# Adipose tissue lipidome of wild Mozambique tilapia with and without pansteatitis, by sex [1-187 of 375]

Mozambique tilapia were caught in the wild at Loskop Dam, South Africa, where outbreaks of pansteatitis have killed fish and other aquatic animals. Pansteatitis is an inflammatory disease of body fat in which adipose tissue becomes necrotic and infiltrated by inflammatory cells; it has been linked to oxidised dietary lipids and environmental stressors. Adipose tissue from healthy and affected males and females, matched for age and size, was dissected and its lipids were extracted and profiled by liquid chromatography–mass spectrometry.

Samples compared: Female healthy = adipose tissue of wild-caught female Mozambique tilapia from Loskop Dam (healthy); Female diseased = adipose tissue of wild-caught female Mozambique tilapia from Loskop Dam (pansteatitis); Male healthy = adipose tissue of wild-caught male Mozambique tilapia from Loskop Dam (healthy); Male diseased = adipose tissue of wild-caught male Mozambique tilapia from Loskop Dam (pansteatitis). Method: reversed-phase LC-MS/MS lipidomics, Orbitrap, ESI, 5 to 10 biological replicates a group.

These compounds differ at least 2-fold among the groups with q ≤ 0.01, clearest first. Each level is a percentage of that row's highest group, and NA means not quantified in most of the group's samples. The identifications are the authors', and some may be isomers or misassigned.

HexCer 18:0;O3/16:0: Female healthy = <1, Female diseased = 24, Male healthy = <1, Male diseased = 100; GlcCer 18:1;O2/23:0;O: Female healthy = <1, Female diseased = 30, Male healthy = <1, Male diseased = 100; Cer 18:0;O3/22:0: Female healthy = <1, Female diseased = 18, Male healthy = <1, Male diseased = 100; HexCer 18:0;O3/20:0: Female healthy = 1, Female diseased = 22, Male healthy = <1, Male diseased = 100; Cer 18:0;O3/18:0: Female healthy = 2, Female diseased = 23, Male healthy = <1, Male diseased = 100; Cer 18:1;O3/24:0: Female healthy = 1, Female diseased = 25, Male healthy = <1, Male diseased = 100; CAR 18:1: Female healthy = <1, Female diseased = 15, Male healthy = <1, Male diseased = 100; HexCer 18:0;O3/18:0: Female healthy = 1, Female diseased = 22, Male healthy = <1, Male diseased = 100; Cer 18:0;O3/22:0;O: Female healthy = 2, Female diseased = 50, Male healthy = <1, Male diseased = 100; HexCer 18:0;O3/24:1: Female healthy = 1, Female diseased = 26, Male healthy = <1, Male diseased = 100; Cer 18:0;O3/20:0: Female healthy = 1, Female diseased = 22, Male healthy = <1, Male diseased = 100; GlcCer 18:1;O2/16:0: Female healthy = 1, Female diseased = 23, Male healthy = <1, Male diseased = 100; GlcCer 18:0;O3/18:0: Female healthy = 2, Female diseased = 32, Male healthy = <1, Male diseased = 100; SM 20:0;O3/16:0: Female healthy = 2, Female diseased = 21, Male healthy = <1, Male diseased = 100; CAR 18:0: Female healthy = <1, Female diseased = 15, Male healthy = <1, Male diseased = 100; HexCer 18:0;O3/22:0: Female healthy = <1, Female diseased = 20, Male healthy = <1, Male diseased = 100; HexCer 18:0;O3/21:0: Female healthy = <1, Female diseased = 16, Male healthy = <1, Male diseased = 100; GlcCer 18:1;O2/14:1: Female healthy = 2, Female diseased = 29, Male healthy = <1, Male diseased = 100; GlcCer 18:1;O2/16:1: Female healthy = 3, Female diseased = 49, Male healthy = <1, Male diseased = 100; GlcCer 18:0;O3/21:0;O: Female healthy = 2, Female diseased = 32, Male healthy = <1, Male diseased = 100.
GlcCer 18:0;O3/20:0;O: Female healthy = 2, Female diseased = 38, Male healthy = <1, Male diseased = 100; HexCer 18:0;O3/22:1: Female healthy = 1, Female diseased = 28, Male healthy = 1, Male diseased = 100; HexCer 18:1;O2/16:0: Female healthy = 1, Female diseased = 23, Male healthy = <1, Male diseased = 100; TG 22:5;O2_22:6_22:6: Female healthy = 31, Female diseased = 100, Male healthy = 2, Male diseased = 23; SM 18:1;O2/18:0: Female healthy = 2, Female diseased = 14, Male healthy = <1, Male diseased = 100; HexCer 18:0;O3/14:0: Female healthy = <1, Female diseased = 24, Male healthy = <1, Male diseased = 100; PC P-20:0_22:5: Female healthy = 5, Female diseased = 23, Male healthy = 2, Male diseased = 100; GlcCer 18:1;O2/22:1: Female healthy = 3, Female diseased = 27, Male healthy = 1, Male diseased = 100; LPC O-20:1: Female healthy = 4, Female diseased = 30, Male healthy = 2, Male diseased = 100; TG 22:5;O2_22:5_22:6: Female healthy = 19, Female diseased = 100, Male healthy = 2, Male diseased = 23; Cer 18:0;O3/14:0: Female healthy = 3, Female diseased = 24, Male healthy = 1, Male diseased = 100; TG 22:6;O2_22:6_22:6: Female healthy = 20, Female diseased = 100, Male healthy = 2, Male diseased = 25; SM 18:0;O3/16:0: Female healthy = 3, Female diseased = 39, Male healthy = 2, Male diseased = 100; TG 22:5;O_20:3;O_22:6: Female healthy = 32, Female diseased = 100, Male healthy = 2, Male diseased = 26; Cer 18:1;O2/20:0: Female healthy = 3, Female diseased = 36, Male healthy = 2, Male diseased = 100; SM 18:1;O2/16:0: Female healthy = 4, Female diseased = 24, Male healthy = 2, Male diseased = 100; LPC P-20:0: Female healthy = 5, Female diseased = 23, Male healthy = 2, Male diseased = 100; TG 22:6;O2_16:1_22:6: Female healthy = 34, Female diseased = 100, Male healthy = 3, Male diseased = 24; TG 22:5;O2_18:3_22:6: Female healthy = 34, Female diseased = 100, Male healthy = 3, Male diseased = 27; HexCer 18:1;O2/14:0: Female healthy = 3, Female diseased = 21, Male healthy = 2, Male diseased = 100.
TG 22:6_22:6_22:5;O4: Female healthy = 16, Female diseased = 100, Male healthy = 2, Male diseased = 32; PC P-20:0_16:0: Female healthy = 6, Female diseased = 31, Male healthy = 3, Male diseased = 100; SM 18:1;O2/20:3: Female healthy = 4, Female diseased = 15, Male healthy = 2, Male diseased = 100; TG 22:6;O2_14:0_22:6: Female healthy = 32, Female diseased = 100, Male healthy = 4, Male diseased = 29; TG 22:5;O2_18:1_22:6: Female healthy = 29, Female diseased = 100, Male healthy = 4, Male diseased = 28; SM 16:0;O2/18:0: Female healthy = 6, Female diseased = 51, Male healthy = 3, Male diseased = 100; TG 20:5;O2_22:5_22:6: Female healthy = 24, Female diseased = 100, Male healthy = 4, Male diseased = 28; TG 22:5;O2_18:4_22:6: Female healthy = 25, Female diseased = 100, Male healthy = 3, Male diseased = 24; GlcCer 18:0;O3/24:0;O: Female healthy = 4, Female diseased = 44, Male healthy = 3, Male diseased = 100; TG 22:5_22:5_22:5: Female healthy = 34, Female diseased = 100, Male healthy = 6, Male diseased = 20; Cer 18:0;O2/14:0: Female healthy = 5, Female diseased = 49, Male healthy = 3, Male diseased = 100; TG 22:6;O2_14:0_18:1: Female healthy = 36, Female diseased = 100, Male healthy = 5, Male diseased = 34; PC O-18:1_22:5: Female healthy = 10, Female diseased = 47, Male healthy = 4, Male diseased = 100; TG 22:1_22:6_24:1: Female healthy = 17, Female diseased = 100, Male healthy = 5, Male diseased = 54; TG 24:2_22:6_23:0: Female healthy = 20, Female diseased = 100, Male healthy = 5, Male diseased = 42; PC P-16:0_18:1: Female healthy = 7, Female diseased = 34, Male healthy = 4, Male diseased = 100; PE P-16:0_18:1: Female healthy = 6, Female diseased = 29, Male healthy = 5, Male diseased = 100; PC O-16:0_20:5: Female healthy = 13, Female diseased = 50, Male healthy = 6, Male diseased = 100; TG 22:6;O2_18:4_22:6: Female healthy = 35, Female diseased = 100, Male healthy = 4, Male diseased = 34; TG 22:6;O2_18:3_18:4: Female healthy = 32, Female diseased = 100, Male healthy = 3, Male diseased = 35.
PI 38:5: Female healthy = 28, Female diseased = 100, Male healthy = 6, Male diseased = 94; PC O-16:0_20:4: Female healthy = 18, Female diseased = 76, Male healthy = 5, Male diseased = 100; PC P-20:0_20:5: Female healthy = 13, Female diseased = 47, Male healthy = 5, Male diseased = 100; TG 22:6;O2_18:1_22:6: Female healthy = 33, Female diseased = 100, Male healthy = 5, Male diseased = 32; LPC 18:0: Female healthy = 45, Female diseased = 100, Male healthy = 4, Male diseased = 58; TG 16:1_18:1_6:1;O: Female healthy = 20, Female diseased = 100, Male healthy = 5, Male diseased = 52; SM 16:1;O2/18:0: Female healthy = 11, Female diseased = 58, Male healthy = 6, Male diseased = 100; TG 22:6;O2_16:0_18:3: Female healthy = 100, Female diseased = 80, Male healthy = 5, Male diseased = 33; TG 22:4;O_22:4;O_22:6: Female healthy = 21, Female diseased = 100, Male healthy = 4, Male diseased = 21; TG 18:1_18:1_20:5;O2: Female healthy = 37, Female diseased = 100, Male healthy = 6, Male diseased = 44; Cer 18:1;O2/16:0: Female healthy = 9, Female diseased = 87, Male healthy = 6, Male diseased = 100; TG 22:2_22:6_23:0: Female healthy = 34, Female diseased = 100, Male healthy = 7, Male diseased = 61; TG 28:0_22:2_22:6: Female healthy = 21, Female diseased = 100, Male healthy = 5, Male diseased = 39; TG 22:5;O2_18:1_18:1: Female healthy = 40, Female diseased = 100, Male healthy = 6, Male diseased = 49; LdMePE 18:0: Female healthy = 47, Female diseased = 100, Male healthy = 5, Male diseased = 93; LPC 20:0: Female healthy = 17, Female diseased = 100, Male healthy = 4, Male diseased = 82; LPC O-18:1: Female healthy = 16, Female diseased = 100, Male healthy = 4, Male diseased = 71; TG 20:5;O2_18:4_22:6: Female healthy = 35, Female diseased = 100, Male healthy = 4, Male diseased = 35; TG 22:6;O2_16:0_22:6: Female healthy = 45, Female diseased = 100, Male healthy = 6, Male diseased = 33; DMPE 16:0_20:5: Female healthy = 19, Female diseased = 58, Male healthy = 7, Male diseased = 100.
TG 22:6_24:1_24:1: Female healthy = 25, Female diseased = 100, Male healthy = 6, Male diseased = 56; TG 22:5;O2_16:0_18:1: Female healthy = 32, Female diseased = 100, Male healthy = 5, Male diseased = 34; PC O-16:1_18:1: Female healthy = 18, Female diseased = 52, Male healthy = 5, Male diseased = 100; PC 16:0_20:0: Female healthy = 13, Female diseased = 31, Male healthy = 5, Male diseased = 100; TG 22:5;O2_16:1_18:1: Female healthy = 32, Female diseased = 100, Male healthy = 7, Male diseased = 35; TG 22:1_22:1_22:6: Female healthy = 37, Female diseased = 100, Male healthy = 10, Male diseased = 83; TG 22:5_22:5_22:6: Female healthy = 55, Female diseased = 100, Male healthy = 13, Male diseased = 33; PC O-18:1_20:5: Female healthy = 15, Female diseased = 43, Male healthy = 6, Male diseased = 100; TG 20:5;O2_18:3_22:6: Female healthy = 34, Female diseased = 100, Male healthy = 4, Male diseased = 41; LPC O-16:0: Female healthy = 26, Female diseased = 100, Male healthy = 5, Male diseased = 73; LPC O-16:1: Female healthy = 16, Female diseased = 90, Male healthy = 4, Male diseased = 100; TG 24:1_22:2_22:6: Female healthy = 43, Female diseased = 100, Male healthy = 9, Male diseased = 73; LPC 20:5: Female healthy = 17, Female diseased = 47, Male healthy = 4, Male diseased = 100; LPC 16:0: Female healthy = 46, Female diseased = 100, Male healthy = 3, Male diseased = 74; TG 22:5;O2_16:1_22:6: Female healthy = 34, Female diseased = 100, Male healthy = 6, Male diseased = 36; TG 22:1_22:5_22:6: Female healthy = 30, Female diseased = 100, Male healthy = 8, Male diseased = 48; PC O-20:1_22:5: Female healthy = 13, Female diseased = 36, Male healthy = 6, Male diseased = 100; DG 22:5_22:5: Female healthy = 23, Female diseased = 100, Male healthy = 3, Male diseased = 11; PC P-16:0_20:5: Female healthy = 13, Female diseased = 47, Male healthy = 7, Male diseased = 100; LdMePE 16:0: Female healthy = 48, Female diseased = 100, Male healthy = 4, Male diseased = 89.
TG 20:4_22:0_22:5: Female healthy = 37, Female diseased = 100, Male healthy = 12, Male diseased = 46; FA 22:6;O2: Female healthy = 31, Female diseased = 100, Male healthy = 2, Male diseased = 34; TG 20:5;O2_16:0_18:1: Female healthy = 37, Female diseased = 100, Male healthy = 8, Male diseased = 44; TG 18:2_18:2_22:5;O2: Female healthy = 33, Female diseased = 100, Male healthy = 7, Male diseased = 38; PC 16:0_16:0: Female healthy = 25, Female diseased = 100, Male healthy = 8, Male diseased = 98; SM 18:0;O2/24:3: Female healthy = 7, Female diseased = 38, Male healthy = 5, Male diseased = 100; TG 20:4;O2_22:6_22:6: Female healthy = 43, Female diseased = 100, Male healthy = 7, Male diseased = 48; LPC 16:1: Female healthy = 30, Female diseased = 100, Male healthy = 5, Male diseased = 50; TG 18:3;O_22:5;O_16:0: Female healthy = 37, Female diseased = 100, Male healthy = 7, Male diseased = 39; TG 22:5;O_20:3;O_16:1: Female healthy = 34, Female diseased = 100, Male healthy = 7, Male diseased = 40; TG 22:5;O2_18:3_18:3: Female healthy = 35, Female diseased = 100, Male healthy = 7, Male diseased = 37; TG 22:6;O6_16:0_22:6: Female healthy = 34, Female diseased = 100, Male healthy = 5, Male diseased = 41; TG 22:6;O4_16:0_22:6: Female healthy = 28, Female diseased = 100, Male healthy = 5, Male diseased = 44; TG 22:6;O4_18:1_22:5: Female healthy = 30, Female diseased = 100, Male healthy = 6, Male diseased = 44; LPC 20:4: Female healthy = 28, Female diseased = 97, Male healthy = 6, Male diseased = 100; TG 30:1_16:0_22:6: Female healthy = 25, Female diseased = 100, Male healthy = 9, Male diseased = 55; TG 22:5;O2_16:0_18:2: Female healthy = 38, Female diseased = 100, Male healthy = 7, Male diseased = 41; TG 22:6;O2_18:4_18:4: Female healthy = 40, Female diseased = 100, Male healthy = 4, Male diseased = 37; TG 22:0_22:5_22:5: Female healthy = 37, Female diseased = 100, Male healthy = 10, Male diseased = 58; TG 22:0_22:5_24:1: Female healthy = 25, Female diseased = 100, Male healthy = 9, Male diseased = 51.
TG 22:6;O4_18:4_22:5: Female healthy = 18, Female diseased = 100, Male healthy = 5, Male diseased = 36; TG 22:6;O6_14:0_16:0: Female healthy = 39, Female diseased = 100, Male healthy = 5, Male diseased = 52; TG 22:6;O4_18:4_22:6: Female healthy = 22, Female diseased = 100, Male healthy = 4, Male diseased = 42; TG 16:0_18:3_8:0;O: Female healthy = 24, Female diseased = 100, Male healthy = 8, Male diseased = 62; TG 16:0_16:0_22:6;O2: Female healthy = 38, Female diseased = 100, Male healthy = 7, Male diseased = 41; LPE 18:0: Female healthy = 61, Female diseased = 100, Male healthy = 5, Male diseased = 59; PC 16:0_18:1: Female healthy = 22, Female diseased = 70, Male healthy = 10, Male diseased = 100; LPC 22:5: Female healthy = 35, Female diseased = 62, Male healthy = 6, Male diseased = 100; TG 22:5;O2_14:1_16:0: Female healthy = 34, Female diseased = 100, Male healthy = 7, Male diseased = 42; PE-NMe2 16:0_18:1: Female healthy = 16, Female diseased = 64, Male healthy = 11, Male diseased = 100; TG 22:5;O2_16:0_22:6: Female healthy = 31, Female diseased = 100, Male healthy = 6, Male diseased = 30; TG 22:6;O2_16:1_18:4: Female healthy = 40, Female diseased = 100, Male healthy = 8, Male diseased = 48; LPC 18:1: Female healthy = 35, Female diseased = 100, Male healthy = 7, Male diseased = 68; LPS 18:0: Female healthy = 39, Female diseased = 100, Male healthy = 4, Male diseased = 48; PC P-18:1_22:6: Female healthy = 20, Female diseased = 47, Male healthy = 8, Male diseased = 100; TG 22:6_22:6_18:1;O4: Female healthy = 44, Female diseased = 100, Male healthy = 9, Male diseased = 52; TG 22:6_24:0_24:0: Female healthy = 26, Female diseased = 100, Male healthy = 10, Male diseased = 40; TG 22:6;O6_18:1_22:6: Female healthy = 40, Female diseased = 100, Male healthy = 7, Male diseased = 63; TG 16:0_16:1_7:1;O: Female healthy = 22, Female diseased = 100, Male healthy = 9, Male diseased = 53; TG 22:6;O4_18:1_20:4: Female healthy = 39, Female diseased = 100, Male healthy = 6, Male diseased = 61.
TG 22:6;O4_16:0_16:1: Female healthy = 37, Female diseased = 100, Male healthy = 6, Male diseased = 48; TG 22:6;O8_16:0_16:0: Female healthy = 21, Female diseased = 100, Male healthy = 6, Male diseased = 33; PC 14:0_16:0: Female healthy = 36, Female diseased = 100, Male healthy = 8, Male diseased = 87; PC O-18:0_22:6: Female healthy = 19, Female diseased = 77, Male healthy = 9, Male diseased = 100; PC O-16:0_22:4: Female healthy = 23, Female diseased = 52, Male healthy = 8, Male diseased = 100; TG 22:4;O2_18:1;O2_20:4: Female healthy = 33, Female diseased = 100, Male healthy = 7, Male diseased = 49; DMPE 16:0_22:5: Female healthy = 19, Female diseased = 52, Male healthy = 11, Male diseased = 100; TG 20:0_22:5_22:5: Female healthy = 38, Female diseased = 100, Male healthy = 14, Male diseased = 47; PC O-16:1_22:5: Female healthy = 11, Female diseased = 49, Male healthy = 8, Male diseased = 100; TG 25:0_22:1_22:6: Female healthy = 24, Female diseased = 100, Male healthy = 10, Male diseased = 61; GlcCer 18:1;O2/20:1: Female healthy = 9, Female diseased = 38, Male healthy = 7, Male diseased = 100; TG 22:6;O6_18:1_22:5: Female healthy = 34, Female diseased = 100, Male healthy = 8, Male diseased = 58; TG O-16:0_22:5_22:6: Female healthy = 26, Female diseased = 100, Male healthy = 10, Male diseased = 49; TG 22:6;O4_16:0_22:5: Female healthy = 23, Female diseased = 100, Male healthy = 6, Male diseased = 52; TG 18:1_22:5_22:5: Female healthy = 55, Female diseased = 100, Male healthy = 17, Male diseased = 36; TG 22:6;O4_18:1_18:4: Female healthy = 36, Female diseased = 100, Male healthy = 5, Male diseased = 48; TG 22:6;O4_14:0_22:6: Female healthy = 33, Female diseased = 100, Male healthy = 6, Male diseased = 59; PS 18:0_18:1: Female healthy = 9, Female diseased = 36, Male healthy = 7, Male diseased = 100; TG 27:0_18:1_22:6: Female healthy = 21, Female diseased = 100, Male healthy = 10, Male diseased = 50; TG 22:6;O2_14:0_18:4: Female healthy = 37, Female diseased = 100, Male healthy = 8, Male diseased = 46.
TG 18:1_22:6_26:0: Female healthy = 30, Female diseased = 100, Male healthy = 12, Male diseased = 57; TG 22:1_22:2_22:6: Female healthy = 35, Female diseased = 100, Male healthy = 13, Male diseased = 54; PC O-16:0_14:0: Female healthy = 28, Female diseased = 70, Male healthy = 9, Male diseased = 100; TG 26:1_22:6_22:6: Female healthy = 35, Female diseased = 100, Male healthy = 14, Male diseased = 54; PC 18:1_20:0: Female healthy = 12, Female diseased = 27, Male healthy = 8, Male diseased = 100; TG 22:5;O2_16:0_18:4: Female healthy = 34, Female diseased = 100, Male healthy = 7, Male diseased = 40; TG 22:5;O2_16:0_16:1: Female healthy = 44, Female diseased = 100, Male healthy = 9, Male diseased = 53; PC O-16:1_22:4: Female healthy = 16, Female diseased = 45, Male healthy = 9, Male diseased = 100; TG 22:5;O2_18:1_18:4: Female healthy = 45, Female diseased = 100, Male healthy = 9, Male diseased = 44; TG 20:0_22:6_22:6: Female healthy = 37, Female diseased = 100, Male healthy = 16, Male diseased = 56; TG 22:6;O4_16:0_20:4: Female healthy = 35, Female diseased = 100, Male healthy = 7, Male diseased = 46; TG 20:4;O2_16:0_18:3: Female healthy = 30, Female diseased = 100, Male healthy = 9, Male diseased = 52; TG 22:6;O6_16:0_16:1: Female healthy = 50, Female diseased = 100, Male healthy = 6, Male diseased = 50; LPC 18:4: Female healthy = 40, Female diseased = 100, Male healthy = 7, Male diseased = 95; TG 22:5;O_18:1;O_16:1: Female healthy = 34, Female diseased = 100, Male healthy = 9, Male diseased = 44; TG 22:6;O4_18:1_22:6: Female healthy = 37, Female diseased = 100, Male healthy = 6, Male diseased = 58; TG 22:5;O2_14:0_20:5: Female healthy = 35, Female diseased = 100, Male healthy = 8, Male diseased = 44; TG 18:1_22:5_26:0: Female healthy = 22, Female diseased = 100, Male healthy = 11, Male diseased = 50; PC P-16:0_16:0: Female healthy = 21, Female diseased = 84, Male healthy = 9, Male diseased = 100; TG 18:1;O2_18:1;O2_22:5: Female healthy = 36, Female diseased = 100, Male healthy = 10, Male diseased = 48.
LPC P-16:0: Female healthy = 26, Female diseased = 98, Male healthy = 8, Male diseased = 100; TG 22:6;O6_16:0_16:0: Female healthy = 50, Female diseased = 100, Male healthy = 9, Male diseased = 80; TG 22:6;O2_16:0_16:1: Female healthy = 33, Female diseased = 100, Male healthy = 8, Male diseased = 38; TG 20:5;O2_16:0_18:4: Female healthy = 48, Female diseased = 100, Male healthy = 8, Male diseased = 45; SM 18:1;O2/22:0: Female healthy = 11, Female diseased = 33, Male healthy = 7, Male diseased = 100; TG 18:2;O2_16:0_18:4: Female healthy = 31, Female diseased = 100, Male healthy = 9, Male diseased = 52; DG 22:3_22:6: Female healthy = 22, Female diseased = 100, Male healthy = 4, Male diseased = 28.

Ceramides, hexosylceramides, glucosylceramides and the long-chain acylcarnitines CAR 18:1 and 18:0 peak in diseased males, reach roughly 15–50% of that level in diseased females, and stay at about 0–3% in healthy fish of both sexes. Several oxidised, highly polyunsaturated triglycerides, such as TG 22:5;O2_22:6_22:6, instead peak in diseased females. Diseased fat contains necrotic adipocytes and inflammatory cells, so part of the pattern reflects a change in tissue make-up as well as metabolism.